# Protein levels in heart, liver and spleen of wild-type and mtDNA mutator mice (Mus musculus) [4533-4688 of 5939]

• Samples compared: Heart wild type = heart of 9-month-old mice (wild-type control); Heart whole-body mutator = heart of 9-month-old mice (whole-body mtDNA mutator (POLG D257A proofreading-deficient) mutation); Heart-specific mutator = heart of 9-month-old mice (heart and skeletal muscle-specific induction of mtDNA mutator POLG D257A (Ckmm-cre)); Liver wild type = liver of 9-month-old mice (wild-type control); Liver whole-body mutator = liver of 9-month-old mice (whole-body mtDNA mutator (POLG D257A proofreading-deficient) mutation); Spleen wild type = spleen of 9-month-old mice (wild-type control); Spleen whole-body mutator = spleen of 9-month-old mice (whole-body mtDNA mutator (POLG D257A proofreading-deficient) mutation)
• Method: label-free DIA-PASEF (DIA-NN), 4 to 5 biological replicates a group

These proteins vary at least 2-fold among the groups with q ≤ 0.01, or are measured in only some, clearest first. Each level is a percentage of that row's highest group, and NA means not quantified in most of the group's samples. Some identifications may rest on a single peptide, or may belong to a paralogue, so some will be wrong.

gene	protein name	Heart wild type	Heart whole-body mutator	Heart-specific mutator	Liver wild type	Liver whole-body mutator	Spleen wild type	Spleen whole-body mutator
Prkag2	5'-AMP-activated protein kinase subunit gamma-2	74	100	95	63	67	40	36
Mark2	Serine/threonine-protein kinase MARK2	88	75	87	49	48	100	81
Fcn2	Ficolin-2	NA	NA	NA	NA	NA	25	100
Asah2	Neutral ceramidase	NA	76	NA	100	99	54	38
Gpr182	G-protein coupled receptor 182	NA	NA	NA	83	100	45	42
Atg9a	Autophagy-related protein 9A	100	78	97	89	72	45	60
Atf7	Cyclic AMP-dependent transcription factor ATF-7	34	31	46	36	45	85	100
Kctd12b	Potassium channel tetramerisation domain containing 12b	100	82	90	44	51	84	85
Btaf1	B-TFIID TATA-box binding protein associated factor 1	28	39	26	39	37	66	100
Crybg1	Crystallin beta-gamma domain containing 1	31	NA	NA	70	100	75	46
Dhx32	Putative pre-mRNA-splicing factor ATP-dependent RNA helicase DHX32	98	100	83	76	74	37	28
Ag2	Uncharacterized protein C11orf96 homolog	73	59	72	38	46	74	100
Jak1	Tyrosine-protein kinase JAK1	44	47	50	59	70	100	84
Usf2	Upstream stimulatory factor 2	39	36	37	47	47	100	77
Dhx36	ATP-dependent DNA/RNA helicase DHX36	53	48	52	100	86	74	78
Tdp1	Tyrosyl-DNA phosphodiesterase 1	NA	NA	NA	27	31	69	100
Gab1	GRB2-associated-binding protein 1	100	92	97	50	54	52	69
U2af1	Splicing factor U2AF 35 kDa subunit	40	54	47	99	98	100	92
Smpdl3b	Acid sphingomyelinase-like phosphodiesterase 3b	NA	91	100	NA	NA	40	28
Rplp2	Large ribosomal subunit protein P2	33	36	36	85	69	86	100
Crygn	Gamma-crystallin N	NA	NA	NA	79	100	NA	19
Actr1a	Alpha-centractin	100	87	92	44	47	62	59
Ttpal	Alpha-tocopherol transfer protein-like	42	36	34	60	50	100	53
Pde3a	cGMP-inhibited 3',5'-cyclic phosphodiesterase 3A	89	100	81	42	34	89	98
Mrpl40	Large ribosomal subunit protein mL40	74	100	80	54	61	30	45
Mtss2	Protein MTSS 2	NA	NA	NA	29	NA	100	100
Eepd1	Endonuclease/exonuclease/phosphatase family domain-containing protein 1	94	89	79	100	96	33	37
Slfn5	Schlafen family member 5	89	100	95	44	60	74	67
Shb	SH2 domain-containing adapter protein B	85	NA	85	100	95	46	35
Nemf	Ribosome quality control complex subunit NEMF	56	65	43	100	99	83	100
Metap1	Methionine aminopeptidase 1	79	71	66	100	78	49	56
Cpsf1	Cleavage and polyadenylation specificity factor subunit 1	49	47	47	73	70	100	97
Scap	Sterol regulatory element-binding protein cleavage-activating protein	NA	NA	NA	100	84	38	35
Cda	Cytidine deaminase	NA	28	NA	78	100	NA	45
Rfxap	Regulatory factor X-associated protein	27	22	37	41	24	100	65
Slc4a1	Band 3 anion transport protein	91	42	96	61	32	86	100
Eif3h	Eukaryotic translation initiation factor 3 subunit H	49	53	48	77	67	70	100
AI182371	Expressed sequence AI182371	75	72	80	100	85	49	39
Aasdhppt	L-aminoadipate-semialdehyde dehydrogenase-phosphopantetheinyl transferase	95	85	88	100	84	42	69
Tnfaip2	Tumor necrosis factor alpha-induced protein 2	47	39	44	32	45	61	100
Rab3a	Ras-related protein Rab-3A	100	79	99	35	56	33	46
Agfg1	Arf-GAP domain and FG repeat-containing protein 1	57	59	57	48	52	100	94
Prkag1	5'-AMP-activated protein kinase subunit gamma-1	100	83	93	76	72	47	61
Urm1	Ubiquitin-related modifier 1	71	70	75	40	45	94	100
Pinx1	PIN2/TERF1-interacting telomerase inhibitor 1	NA	NA	NA	40	38	77	100
Rcc1	Regulator of chromosome condensation	47	49	47	48	52	94	100
Icoslg	ICOS ligand	46	56	52	NA	32	68	100
Utp14a	U3 small nucleolar RNA-associated protein 14 homolog A	35	56	30	49	48	69	100
Foxj3	Forkhead box protein J3	87	100	99	33	25	68	57
Mief2	Mitochondrial dynamics protein MID49	100	86	93	NA	32	NA	43
Plekha7	Pleckstrin homology domain-containing family A member 7	NA	65	NA	100	93	35	30
Ttll12	Tubulin--tyrosine ligase-like protein 12	44	46	43	52	46	64	100
Arhgap30	Rho GTPase-activating protein 30	NA	NA	NA	17	17	100	54
Hmmr	Hyaluronan mediated motility receptor	NA	NA	NA	NA	NA	32	100
Kifc1	Kinesin-like protein KIFC1	NA	NA	NA	41	16	56	100
Daglb	Diacylglycerol lipase-beta	52	46	44	87	88	85	100
Plpp1	Phospholipid phosphatase 1	60	58	61	40	49	100	51
Rapgef5	Rap guanine nucleotide exchange factor 5	100	NA	82	63	52	64	30
Scgb1a1	Uteroglobin	87	90	100	NA	22	NA	19
Exoc3l4	Exocyst complex component 3-like protein 4	NA	29	NA	NA	NA	92	100
Mbd3	Methyl-CpG-binding domain protein 3	NA	NA	45	57	53	84	100
Rbm26	RNA-binding protein 26	100	98	55	26	26	38	40
Cd247	T-cell surface glycoprotein CD3 zeta chain	NA	NA	NA	NA	NA	100	25
Cd302	CD302 antigen	NA	NA	NA	95	100	NA	32
Mrpl12	Large ribosomal subunit protein bL12m	84	100	68	47	48	26	38
Cfap418	Cilia- and flagella-associated protein 418	48	48	51	46	42	78	100
Ahcyl2	Putative adenosylhomocysteinase 3	35	46	44	56	44	86	100
Dcaf1	DDB1- and CUL4-associated factor 1	51	45	33	72	66	83	100
Mtmr10	Myotubularin-related protein 10	NA	NA	NA	100	100	48	48
Wdr5	WD repeat-containing protein 5	50	51	42	57	57	98	100
Tyrobp	TYRO protein tyrosine kinase-binding protein	NA	NA	NA	NA	22	100	NA
Pla2g6	85/88 kDa calcium-independent phospholipase A2	37	36	NA	100	83	36	24
Ppp6r2	Serine/threonine-protein phosphatase 6 regulatory subunit 2	95	91	100	66	50	49	44
Bcar3	Breast cancer anti-estrogen resistance protein 3 homolog	NA	NA	NA	100	78	59	37
Arglu1	Arginine and glutamate-rich protein 1	38	47	38	75	69	100	100
Adap1	ArfGAP with dual PH domains 1	NA	56	NA	NA	31	100	60
Selenot	Thioredoxin reductase-like selenoprotein T	67	59	65	100	97	48	46
Zbtb8os	Protein archease	41	45	43	100	71	93	63
Saal1	Protein SAAL1	68	68	67	45	47	94	100
Apoa2	Apolipoprotein A-II	77	100	91	51	55	50	23
Bola2	BolA-like protein 2	50	52	50	55	55	83	100
Nop14	Nucleolar protein 14	NA	NA	NA	36	42	66	100
Ppp1r10	Serine/threonine-protein phosphatase 1 regulatory subunit 10	41	42	35	91	80	99	100
Brd1	Bromodomain-containing protein 1	NA	NA	37	51	56	100	94
Mtrfr	Mitochondrial translation release factor in rescue	89	100	89	41	43	33	39
Akap13	A-kinase anchor protein 13	44	39	53	60	51	100	72
Irf4	Interferon regulatory factor 4	NA	NA	NA	NA	NA	100	25
Cd47	Leukocyte surface antigen CD47	41	47	42	43	45	100	97
Pdlim1	PDZ and LIM domain protein 1	83	83	75	47	45	100	71
Ubac1	Ubiquitin-associated domain-containing protein 1	100	74	90	48	38	46	75
Phf5a	PHD finger-like domain-containing protein 5A	46	63	44	50	56	100	90
Neo1	Neogenin	81	83	94	99	100	48	44
Cyp2d34	Cytochrome P450	NA	NA	NA	100	98	NA	13
Efcab2	Dynein regulatory complex protein 8	99	100	79	NA	NA	42	33
Smap2	Stromal membrane-associated protein 2	52	50	54	67	60	100	85
Slc25a19	Mitochondrial thiamine pyrophosphate carrier	100	92	86	60	63	49	41
Adprs	ADP-ribosylhydrolase ARH3	54	54	46	64	67	100	64
Abitram	Protein Abitram	NA	NA	NA	53	39	77	100
Taf12	Transcription initiation factor TFIID subunit 12	NA	NA	48	40	50	97	100
Kdm3b	Lysine-specific demethylase 3B	71	56	62	53	46	100	99
Ptpre	Receptor-type tyrosine-protein phosphatase epsilon	NA	58	NA	24	33	93	100
Lcmt1	Leucine carboxyl methyltransferase 1	97	99	100	58	45	53	58
Lipe	Hormone-sensitive lipase	75	100	65	45	45	54	47
Ppm1k	Protein phosphatase Mn(2+)-dependent 1K	100	57	93	49	64	NA	NA
Arhgap10	Rho GTPase-activating protein 10	NA	21	31	100	33	22	35
Esf1	ESF1 homolog	NA	NA	NA	43	40	65	100
Tbca	Tubulin-specific chaperone A	39	41	40	73	67	100	77
Xrcc1	DNA repair protein XRCC1	NA	37	44	48	50	80	100
Prex1	Phosphatidylinositol 3,4,5-trisphosphate-dependent Rac exchanger 1 protein	NA	NA	19	30	25	100	80
Cpq	Carboxypeptidase Q	48	56	54	79	100	58	68
Setd1a	Histone-lysine N-methyltransferase SETD1A	NA	NA	NA	63	33	100	93
Cmtm6	CKLF-like MARVEL transmembrane domain-containing protein 6	41	39	36	100	88	49	56
Nup43	Nucleoporin Nup43	48	57	55	61	57	76	100
Pelo	Protein pelota homolog	69	63	62	100	89	49	61
Septin10	Septin-10	55	65	55	99	100	52	44
Cdc42ep1	Cdc42 effector protein 1	96	100	93	61	59	74	48
Steap3	Metalloreductase STEAP3	100	71	95	83	70	45	74
Atg12	Ubiquitin-like protein ATG12	56	48	59	88	94	100	87
Bles03	UPF0696 protein C11orf68 homolog	59	63	67	53	48	100	72
Clec10a	C-type lectin domain family 10 member A	65	100	88	NA	NA	46	37
Q9D7E4	UPF0449 protein C19orf25 homolog	100	69	97	36	28	41	48
Uhrf2	E3 ubiquitin-protein ligase UHRF2	NA	48	57	67	66	100	98
Ilf2	Interleukin enhancer-binding factor 2	48	50	50	64	63	100	88
Rusc1	AP-4 complex accessory subunit RUSC1	86	100	88	40	41	83	83
Rnf20	E3 ubiquitin-protein ligase BRE1A	51	36	40	57	51	83	100
Serinc1	Serine incorporator 1	93	89	100	59	60	49	59
Maged1	Melanoma-associated antigen D1	100	96	88	82	88	41	51
H4c1	Histone H4	38	39	36	40	44	100	51
Hsdl1	Inactive hydroxysteroid dehydrogenase-like protein 1	100	91	94	52	49	67	66
Lamtor5	Ragulator complex protein LAMTOR5	93	80	84	43	43	100	75
Tab2	TGF-beta-activated kinase 1 and MAP3K7-binding protein 2	NA	NA	NA	60	44	99	100
Vps37c	Vacuolar protein sorting-associated protein 37C	80	100	93	59	47	49	47
Igkv4-57-1	Immunoglobulin kappa variable 4-57-1	55	36	66	47	31	100	30
Slc40a1	Ferroportin	NA	NA	NA	NA	32	100	85
Mtmr3	Phosphatidylinositol-3,5-bisphosphate 3-phosphatase MTMR3	40	40	35	41	41	76	100
Acnat2	Acyl-coenzyme A amino acid N-acyltransferase 2	NA	100	63	34	49	28	24
Tiam1	Rho guanine nucleotide exchange factor TIAM1	79	100	66	37	50	40	49
Spag7	Sperm-associated antigen 7	60	61	53	39	41	90	100
Vma22	Vacuolar ATPase assembly protein VMA22	48	53	55	67	65	100	94
Ifi203	Interferon activated gene 203	NA	NA	NA	NA	NA	100	29
Cgrrf1	Cell growth regulator with RING finger domain protein 1	NA	NA	NA	100	79	NA	26
Figla	Factor in the germline alpha	NA	39	38	100	92	NA	NA
Retreg3	Reticulophagy regulator 3	51	47	46	100	87	66	50
Inpp4b	Type II inositol 3,4-bisphosphate 4-phosphatase	92	100	99	NA	34	84	59
Ptpn9	Tyrosine-protein phosphatase non-receptor type 9	48	64	57	88	100	99	98
Ankrd11	Ankyrin repeat domain-containing protein 11	75	100	79	NA	NA	18	NA
Gimap5	GTPase IMAP family member 5	NA	NA	NA	NA	39	100	58
Syngr3	Synaptogyrin-3	74	78	100	NA	NA	29	NA
St3gal5	Lactosylceramide alpha-2,3-sialyltransferase	78	83	58	86	100	40	42
Ubxn6	UBX domain-containing protein 6	98	100	95	64	58	70	47
Vapa	Vesicle-associated membrane protein-associated protein A	75	75	79	96	100	50	63
Neu3	Sialidase-3	100	92	72	45	66	38	68
Adgre4	Adhesion G protein-coupled receptor E4	NA	NA	NA	NA	16	100	81
Ltb4r	Leukotriene B4 receptor 1	NA	NA	NA	NA	NA	22	100
Irf2bpl	Probable E3 ubiquitin-protein ligase IRF2BPL	60	78	73	49	49	100	56
Shroom2	Protein Shroom2	61	69	71	100	92	47	43